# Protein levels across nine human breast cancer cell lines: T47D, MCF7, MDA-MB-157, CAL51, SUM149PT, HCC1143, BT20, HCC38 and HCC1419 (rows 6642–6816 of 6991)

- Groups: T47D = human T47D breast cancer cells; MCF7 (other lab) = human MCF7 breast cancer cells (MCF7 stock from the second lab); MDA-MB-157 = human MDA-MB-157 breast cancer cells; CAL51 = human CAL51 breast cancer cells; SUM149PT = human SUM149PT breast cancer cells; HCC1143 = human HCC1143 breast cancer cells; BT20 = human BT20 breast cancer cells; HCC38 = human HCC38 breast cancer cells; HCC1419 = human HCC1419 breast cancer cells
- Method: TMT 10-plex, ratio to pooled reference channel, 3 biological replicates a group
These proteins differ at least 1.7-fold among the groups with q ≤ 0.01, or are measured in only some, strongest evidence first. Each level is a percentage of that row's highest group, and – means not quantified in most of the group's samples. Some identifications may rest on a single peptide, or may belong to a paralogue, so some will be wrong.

Symbol,Accession,Protein,T47D,MCF7 (other lab),MDA-MB-157,CAL51,SUM149PT,HCC1143,BT20,HCC38,HCC1419
IPMK,Q8NFU5,Inositol polyphosphate multikinase,100,60,62,66,58,67,65,78,57
SLC31A1,O15431,High affinity copper uptake protein 1,100,65,69,55,90,64,71,69,89
TATDN2,Q93075,3'-5' RNA nuclease TATDN2,52,44,100,55,70,47,71,59,48
FBXW9,Q5XUX1,F-box/WD repeat-containing protein 9,100,67,99,79,59,59,55,65,78
TYW1,Q9NV66,S-adenosyl-L-methionine-dependent tRNA 4-demethylwyosine synthase TYW1,100,74,52,59,61,63,68,60,91
SNX21,Q969T3,Sorting nexin-21,100,55,93,59,89,75,86,72,97
BRF2,Q9HAW0,Transcription factor IIIB 50 kDa subunit,68,46,65,61,65,60,57,90,100
EIF4E3,Q8N5X7,Eukaryotic translation initiation factor 4E type 3,100,85,60,49,64,57,50,45,83
EPHX4,Q8IUS5,Epoxide hydrolase 4,38,36,49,32,100,62,54,73,33
SLC52A2,Q9HAB3,"Solute carrier family 52, riboflavin transporter, member 2",44,73,100,52,85,76,52,43,100
MMACHC,Q9Y4U1,Cyanocobalamin reductase / alkylcobalamin dealkylase,65,59,100,71,71,55,58,90,54
AGTRAP,Q6RW13,Type-1 angiotensin II receptor-associated protein,63,58,74,72,100,69,64,66,91
ADPRM,Q3LIE5,Manganese-dependent ADP-ribose/CDP-alcohol diphosphatase,98,56,100,52,68,57,56,64,54
GXYLT1,Q4G148,Glucoside xylosyltransferase 1,74,61,54,100,71,59,75,55,56
LATS1,O95835,Serine/threonine-protein kinase LATS1,54,70,61,100,70,67,70,54,72
TTYH3,Q9C0H2,Protein tweety homolog 3,35,39,100,57,50,46,36,35,47
ECE2,P0DPD6,Endothelin-converting enzyme 2,100,83,77,78,67,56,62,58,73
RABL3,Q5HYI8,Rab-like protein 3,88,100,76,71,57,75,70,83,91
SLC16A2,P36021,Monocarboxylate transporter 8,61,56,63,54,64,100,67,80,85
TTLL4,Q14679,Tubulin monoglutamylase TTLL4,62,51,71,100,72,85,59,90,50
NPTXR,O95502,Neuronal pentraxin receptor,47,67,100,47,47,97,49,42,47
AAGAB,Q6PD74,Alpha- and gamma-adaptin-binding protein p34,75,83,60,69,60,56,100,66,68
ATXN1L,P0C7T5,Ataxin-1-like,69,72,56,63,77,72,100,83,68
ACD,Q96AP0,Adrenocortical dysplasia protein homolog,58,77,67,75,83,61,100,77,56
ALPK1,Q96QP1,Alpha-protein kinase 1,100,77,72,49,53,69,61,60,52
APLP1,P51693,Amyloid beta precursor like protein 1,43,32,100,70,50,54,41,54,76
KLHL42,Q9P2K6,Kelch-like protein 42,66,62,52,65,62,60,100,68,65
CEP89,Q96ST8,Centrosomal protein of 89 kDa,52,59,100,63,46,53,55,56,54
MRPS18C,Q9Y3D5,Small ribosomal subunit protein bS18m,100,82,71,77,63,63,42,66,85
SLC25A36,Q96CQ1,Solute carrier family 25 member 36,84,88,51,60,100,79,57,72,81
JOSD2,Q8TAC2,Josephin-2,86,100,56,49,45,58,55,73,79
DCLRE1C,Q96SD1,Protein artemis,97,56,62,57,61,100,82,65,65
COL1A2,P08123,Collagen alpha-2(I) chain,41,55,79,100,56,58,79,64,39
MT-ND2,P03891,NADH-ubiquinone oxidoreductase chain 2,82,64,68,66,75,54,51,49,100
STX10,O60499,Syntaxin-10,60,63,100,74,84,75,54,61,68
CCDC127,Q96BQ5,Coiled-coil domain-containing protein 127,82,62,83,61,56,69,69,72,100
HPGD,P15428,15-hydroxyprostaglandin dehydrogenase [NAD(+)],41,64,100,59,52,55,47,56,40
CCDC85C,A6NKD9,Coiled-coil domain-containing protein 85C,69,100,85,91,56,73,71,75,67
MAFK,O60675,Transcription factor MafK,65,71,60,58,100,59,64,56,62
KCTD17,Q8N5Z5,BTB/POZ domain-containing protein KCTD17,53,66,92,100,79,98,67,65,75
RHPN1,Q8TCX5,Rhophilin-1,100,99,52,68,58,92,92,53,64
ZSCAN25,Q6NSZ9,Zinc finger and SCAN domain-containing protein 25,53,82,58,100,81,64,73,54,56
ATP6V1B1,P15313,"V-type proton ATPase subunit B, kidney isoform",47,100,46,53,60,96,56,60,67
RFNG,Q9Y644,"Beta-1,3-N-acetylglucosaminyltransferase radical fringe",100,47,69,67,55,75,52,55,49
CILP,O75339,Cartilage intermediate layer protein 1,50,46,76,48,34,64,100,73,65
SIRT7,Q9NRC8,NAD-dependent protein deacetylase sirtuin-7,61,97,65,68,100,83,68,62,50
CFAP410,O43822,Cilia- and flagella-associated protein 410,62,62,100,69,57,78,96,70,90
FAAP24,Q9BTP7,Fanconi anemia core complex-associated protein 24,44,59,100,74,57,65,69,65,62
ACTR1B,P42025,Beta-centractin,66,72,63,59,57,67,100,59,81
RASSF3,Q86WH2,Ras association domain-containing protein 3,57,65,51,68,62,94,100,64,64
RGP1,Q92546,RAB6A-GEF complex partner protein 2,66,61,72,81,70,64,66,100,56
UBTD2,Q8WUN7,Ubiquitin domain-containing protein 2,60,58,100,68,80,62,63,54,55
PARP3,Q9Y6F1,Protein mono-ADP-ribosyltransferase PARP3,70,54,43,50,71,97,83,100,67
SERTAD4,Q9NUC0,SERTA domain-containing protein 4,100,69,65,53,61,95,76,66,91
PARD6A,Q9NPB6,Partitioning defective 6 homolog alpha,100,57,52,58,100,69,89,69,73
PIGG,ENSG00000272607,"phosphatidylinositol glycan anchor biosynthesis, class G",61,86,100,67,79,56,50,68,62
SHB,Q15464,SH2 domain-containing adapter protein B,57,65,91,67,70,70,75,100,67
DTNB,O60941,Dystrobrevin beta,94,70,78,69,51,76,90,74,100
RTN1,Q16799,Reticulon-1,41,45,100,37,60,49,56,48,69
CCDC71,Q8IV32,Coiled-coil domain-containing protein 71,80,100,84,88,75,86,50,58,73
ZSCAN21,Q9Y5A6,Zinc finger and SCAN domain-containing protein 21,72,93,61,100,53,79,57,58,70
ATP23,Q9Y6H3,Mitochondrial inner membrane protease ATP23 homolog,100,63,54,59,47,59,52,58,56
PLPP6,Q8IY26,Polyisoprenoid diphosphate/phosphate phosphohydrolase PLPP6,72,100,56,72,77,57,67,87,93
SLX4,Q8IY92,Structure-specific endonuclease subunit SLX4,86,82,65,100,53,60,56,73,65
MRPS16,Q9Y3D3,Small ribosomal subunit protein bS16m,100,68,68,71,63,55,63,61,69
INO80C,Q6PI98,INO80 complex subunit C,100,74,51,65,70,70,70,83,73
PGK2,P07205,Phosphoglycerate kinase 2,68,80,55,56,86,100,57,74,71
FHIP2B,Q86V87,FHF complex subunit HOOK-interacting protein 2B,65,73,64,60,62,56,81,56,100
TAX1BP3,O14907,Tax1-binding protein 3,69,76,81,76,100,77,83,51,67
ATP1A3,ENSG00000272584,"ATPase, Na+/K+ transporting, alpha 3 polypeptide",100,57,71,48,47,74,55,51,65
FAM109B,ENSG00000273378,"family with sequence similarity 109, member B",89,51,41,91,90,63,54,100,53
CHCHD7,Q9BUK0,Coiled-coil-helix-coiled-coil-helix domain-containing protein 7,100,91,80,87,57,64,56,58,78
DPAGT1,Q9H3H5,UDP-N-acetylglucosamine--dolichyl-phosphate N-acetylglucosaminephosphotransferase,100,67,73,65,76,64,73,56,62
ACOT1,Q86TX2,Acyl-coenzyme A thioesterase 1,73,60,100,42,46,51,50,38,90
PGPEP1,Q9NXJ5,Pyroglutamyl-peptidase 1,67,100,55,44,47,72,45,54,99
BNIP3,Q12983,BCL2/adenovirus E1B 19 kDa protein-interacting protein 3,55,98,100,60,64,53,59,71,83
GNAZ,P19086,Guanine nucleotide-binding protein G(z) subunit alpha,39,66,100,42,39,60,49,30,45
GBP3,Q9H0R5,Guanylate-binding protein 3,31,56,70,53,100,48,73,94,76
GLYATL2,Q8WU03,Glycine N-acyltransferase-like protein 2,32,47,34,38,64,33,100,47,48
POMT2,Q9UKY4,Protein O-mannosyl-transferase 2,73,100,83,61,56,64,43,65,60
DXO,O77932,Decapping and exoribonuclease protein,57,88,100,77,73,62,53,57,65
CHST11,Q9NPF2,Carbohydrate sulfotransferase 11,62,57,75,53,85,65,100,90,64
TXNDC15,Q96J42,Thioredoxin domain-containing protein 15,59,68,93,83,57,63,77,100,63
CEP20,Q96NB1,Centrosomal protein 20,62,61,64,93,66,54,74,100,68
KLHL5,Q96PQ7,Kelch-like protein 5,54,64,86,94,100,90,61,96,66
PJA1,Q8NG27,E3 ubiquitin-protein ligase Praja-1,51,47,100,53,62,74,66,57,51
AP4M1,O00189,AP-4 complex subunit mu-1,66,100,66,61,71,59,74,54,62
PTPDC1,A2A3K4,Protein tyrosine phosphatase domain-containing protein 1,54,56,100,51,54,69,64,76,74
NAT9,Q9BTE0,Alpha/beta-tubulin-N-acetyltransferase 9,73,54,59,73,59,64,60,99,100
TGFBR3,Q03167,Transforming growth factor beta receptor type 3,56,44,60,100,44,68,51,55,53
GRK3,P35626,G protein-coupled receptor kinase 3,57,53,100,63,88,62,47,86,60
MTFR1L,Q9H019,Mitochondrial fission regulator 1-like,100,78,100,87,71,87,58,62,87
SPOPL,Q6IQ16,Speckle-type POZ protein-like,47,100,53,96,63,69,86,72,56
SCEL,O95171,Sciellin,33,44,37,44,100,44,59,46,43
PBX1,P40424,Pre-B-cell leukemia transcription factor 1,91,100,82,52,56,88,57,55,85
MAD2L2,Q9UI95,Mitotic spindle assembly checkpoint protein MAD2B,56,69,100,84,55,66,66,62,56
CYBC1,Q9BQA9,Cytochrome b-245 chaperone 1,100,75,84,64,65,69,66,54,88
DENND5B,Q6ZUT9,DENN domain-containing protein 5B,51,62,87,100,63,75,65,81,82
DLC1,Q96QB1,Rho GTPase-activating protein 7,42,49,37,100,44,46,42,44,34
HNRNPUL2,Q1KMD3,Heterogeneous nuclear ribonucleoprotein U-like protein 2,67,66,49,54,68,78,54,54,100
C8orf76,Q96K31,Uncharacterized protein C8orf76,65,64,65,78,75,57,68,65,100
ORAI1,ENSG00000272171,ORAI calcium release-activated calcium modulator 1,100,71,83,65,58,92,76,71,92
POLD4,Q9HCU8,DNA polymerase delta subunit 4,100,91,68,51,67,87,53,71,62
SLC35A5,Q9BS91,UDP-sugar transporter protein SLC35A5,70,67,73,88,77,68,100,53,96
MYNN,Q9NPC7,Myoneurin,100,75,51,89,64,74,84,64,67
ZNF302,Q9NR11,Zinc finger protein 302,53,54,100,59,51,50,72,78,58
CHPT1,Q8WUD6,Cholinephosphotransferase 1,86,91,100,54,53,53,57,64,75
KLHL18,O94889,Kelch-like protein 18,67,58,53,91,49,100,61,100,61
JMJD4,Q9H9V9,2-oxoglutarate and iron-dependent oxygenase JMJD4,100,56,60,61,72,64,76,81,63
RCBTB1,Q8NDN9,RCC1 and BTB domain-containing protein 1,69,55,56,100,62,72,60,67,69
NABP2,Q9BQ15,SOSS complex subunit B1,100,81,48,63,56,42,48,52,44
GANC,Q8TET4,Neutral alpha-glucosidase C,54,56,100,64,91,61,64,79,93
LYSMD1,Q96S90,LysM and putative peptidoglycan-binding domain-containing protein 1,100,86,93,63,82,76,58,76,87
ZNF28,P17035,Zinc finger protein 28,61,100,47,74,57,72,71,73,65
CKS2,P33552,Cyclin-dependent kinases regulatory subunit 2,100,71,77,82,68,76,57,73,63
HS6ST1,O60243,Heparan-sulfate 6-O-sulfotransferase 1,49,79,67,100,48,70,70,44,50
SSH1,Q8WYL5,Protein phosphatase Slingshot homolog 1,56,75,81,100,65,89,66,86,67
ZNF664,Q8N3J9,Zinc finger protein 664,67,78,39,100,54,73,64,61,94
ZFAND2A,Q8N6M9,AN1-type zinc finger protein 2A,75,100,88,62,53,62,83,94,71
ZNF445,P59923,Zinc finger protein 445,100,73,44,63,48,69,60,58,56
AMZ2,ENSG00000262747,archaelysin family metallopeptidase 2,65,100,94,74,58,77,67,58,68
DNAJC24,Q6P3W2,DnaJ homolog subfamily C member 24,100,67,87,60,94,60,71,78,51
TAF1A,Q15573,TATA box-binding protein-associated factor RNA polymerase I subunit A,66,62,65,60,100,75,81,76,54
ARL5B,Q96KC2,ADP-ribosylation factor-like protein 5B,53,76,92,90,77,77,88,100,56
RABAC1,Q9UI14,Prenylated Rab acceptor protein 1,56,56,64,59,63,57,53,49,100
SPRYD3,Q8NCJ5,SPRY domain-containing protein 3,89,64,57,62,57,61,64,57,100
ACSL6,Q9UKU0,Long-chain-fatty-acid--CoA ligase 6,66,44,62,41,100,72,51,60,90
GYS2,P54840,"Glycogen [starch] synthase, liver",65,59,42,100,54,80,94,79,75
ZSWIM1,Q9BR11,Zinc finger SWIM domain-containing protein 1,76,84,80,48,56,61,70,78,100
STOML1,Q9UBI4,Stomatin-like protein 1,100,67,74,50,65,45,62,64,73
EIF5A2,Q9GZV4,Eukaryotic translation initiation factor 5A-2,65,57,78,48,79,61,100,69,39
RRAGD,Q9NQL2,Ras-related GTP-binding protein D,32,66,100,55,83,73,96,72,38
PPP2R3C,Q969Q6,Serine/threonine-protein phosphatase 2A regulatory subunit B'' subunit gamma,78,79,78,85,85,55,100,66,68
FIZ1,Q96SL8,Flt3-interacting zinc finger protein 1,66,82,86,100,57,82,81,76,73
SERINC1,Q9NRX5,Serine incorporator 1,55,67,94,69,76,100,58,63,74
BTBD3,Q9Y2F9,BTB/POZ domain-containing protein 3,65,58,60,100,82,61,71,54,77
TMEM141,Q96I45,Transmembrane protein 141,100,65,48,48,59,62,55,48,83
IQCE,Q6IPM2,IQ domain-containing protein E,98,88,100,57,62,49,65,78,95
BLOC1S5,Q8TDH9,Biogenesis of lysosome-related organelles complex 1 subunit 5,100,70,59,60,64,43,60,58,76
ABHD17B,Q5VST6,Alpha/beta hydrolase domain-containing protein 17B,57,72,76,88,90,70,82,65,100
CREB1,P16220,Cyclic AMP-responsive element-binding protein 1,59,100,74,74,84,73,57,74,55
ZC3H3,Q8IXZ2,Zinc finger CCCH domain-containing protein 3,64,86,66,60,70,100,60,57,63
MAST4,O15021,Microtubule-associated serine/threonine-protein kinase 4,81,87,60,60,100,63,81,58,76
PRKD1,Q15139,Serine/threonine-protein kinase D1,49,100,71,66,86,46,55,54,85
TMEM161A,Q9NX61,Transmembrane protein 161A,56,61,100,62,70,66,55,60,67
MFHAS1,Q9Y4C4,Malignant fibrous histiocytoma-amplified sequence 1,56,62,56,100,56,83,63,72,69
UBXN2B,Q14CS0,UBX domain-containing protein 2B,100,60,66,73,62,77,61,80,57
TMEM41B,Q5BJD5,Transmembrane protein 41B,50,63,65,62,69,84,84,100,68
VAMP4,O75379,Vesicle-associated membrane protein 4,100,67,88,53,60,69,55,81,67
ZNF623,O75123,Zinc finger protein 623,57,69,74,80,59,100,66,47,51
PRIMPOL,Q96LW4,DNA-directed primase/polymerase protein,67,56,61,100,75,64,62,76,63
TOMM40L,Q969M1,Mitochondrial import receptor subunit TOM40B,100,53,74,57,60,51,78,69,91
RTN4R,Q9BZR6,Reticulon-4 receptor,51,51,54,56,47,99,47,100,39
TMEM41A,Q96HV5,Transmembrane protein 41A,100,71,55,63,65,75,72,68,85
FOXN2,P32314,Forkhead box protein N2,40,54,45,66,100,48,50,50,30
ZNF765,Q7L2R6,Zinc finger protein 765,48,100,35,91,49,68,71,61,56
C18orf21,Q32NC0,UPF0711 protein C18orf21,88,98,69,100,91,98,87,77,53
KRCC1,Q9NPI7,Lysine-rich coiled-coil protein 1,56,91,65,77,67,75,51,55,100
PUS10,Q3MIT2,tRNA pseudouridine synthase Pus10,85,73,100,77,81,73,86,73,57
MCOLN1,Q9GZU1,Mucolipin-1,46,42,94,48,65,59,54,42,100
METTL25,Q8N6Q8,Probable methyltransferase-like protein 25,68,89,63,71,58,80,47,78,100
ENTPD4,Q9Y227,Ectonucleoside triphosphate diphosphohydrolase 4,63,60,58,62,63,56,50,54,100
NACC2,Q96BF6,Nucleus accumbens-associated protein 2,65,56,55,65,49,57,100,57,45
UBE2Q2,Q8WVN8,Ubiquitin-conjugating enzyme E2 Q2,78,85,91,74,100,70,58,88,70
ZFP36,P26651,mRNA decay activator protein ZFP36,45,67,43,50,65,67,100,66,83
ZNF616,Q08AN1,Zinc finger protein 616,79,98,46,100,63,69,87,51,85
SLC29A3,Q9BZD2,Equilibrative nucleoside transporter 3,60,97,60,60,67,73,81,56,100
PAQR7,Q86WK9,Membrane progestin receptor alpha,49,34,36,100,67,57,49,74,54
TIGD1,Q96MW7,Tigger transposable element-derived protein 1,69,85,86,58,45,60,58,100,51
FAM168A,Q92567,Protein FAM168A,100,68,68,61,62,77,45,63,51
GLS2,Q9UI32,"Glutaminase liver isoform, mitochondrial",87,54,90,56,46,100,70,65,67
TBC1D14,Q9P2M4,TBC1 domain family member 14,82,53,71,100,99,69,95,59,91
PHF23,Q9BUL5,PHD finger protein 23,65,100,91,95,94,92,87,64,56
METTL4,Q8N3J2,N(6)-adenine-specific methyltransferase METTL4,72,56,67,79,97,100,92,89,64
ZNF276,Q8N554,Zinc finger protein 276,84,91,57,73,82,100,89,84,85